# Targeted serum metabolites in diabetic and healthy adult dogs, fasted and fed

Serum was collected once by venipuncture from adult dogs with naturally occurring diabetes and from healthy control dogs, breed-matched where possible. Each animal was sampled either fasted or after a meal, with timing relative to feeding matched as closely as possible. A targeted reversed-phase LC-MS panel measured amino acids and tryptophan-pathway metabolites such as kynurenine and anthranilic acid. Canine diabetes is studied as a possible natural model of human type 1 diabetes.

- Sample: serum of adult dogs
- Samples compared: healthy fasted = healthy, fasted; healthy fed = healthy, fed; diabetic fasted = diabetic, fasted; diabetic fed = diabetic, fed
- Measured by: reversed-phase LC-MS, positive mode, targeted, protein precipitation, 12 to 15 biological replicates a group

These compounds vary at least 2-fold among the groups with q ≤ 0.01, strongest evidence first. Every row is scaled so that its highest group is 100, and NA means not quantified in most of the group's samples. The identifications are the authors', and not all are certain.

- 2-Hydroxyisobutyric acid — healthy fasted = 17, healthy fed = 19, diabetic fasted = 100, diabetic fed = 53
- Indoxyl sulfate — healthy fasted = 97, healthy fed = 100, diabetic fasted = 24, diabetic fed = 19
- GABA — healthy fasted = 35, healthy fed = 39, diabetic fasted = 100, diabetic fed = 60
- Anthranilic acid — healthy fasted = 66, healthy fed = 100, diabetic fasted = 35, diabetic fed = 45
- Proline — healthy fasted = 72, healthy fed = 100, diabetic fasted = 43, diabetic fed = 81
- Valine — healthy fasted = 49, healthy fed = 58, diabetic fasted = 90, diabetic fed = 100
- Citramalic acid — healthy fasted = 45, healthy fed = 36, diabetic fasted = 100, diabetic fed = 69
- Kynurenine — healthy fasted = 66, healthy fed = 100, diabetic fasted = 42, diabetic fed = 54
- Isoleucine — healthy fasted = 50, healthy fed = 61, diabetic fasted = 84, diabetic fed = 100

2-Hydroxyisobutyric acid, citramalic acid and GABA are highest in fasted diabetic dogs, and the branched-chain amino acids valine and isoleucine are highest in diabetic dogs, especially after a meal, in line with the altered fuel metabolism of insulin deficiency. Indoxyl sulfate, a gut-microbial tryptophan product, is several-fold lower in both diabetic groups than in healthy dogs, while kynurenine, anthranilic acid and proline peak in fed healthy dogs. Diabetic dogs may have been receiving insulin or other medications, and feeding status was matched only approximately, so some differences may reflect treatment or timing rather than the disease itself.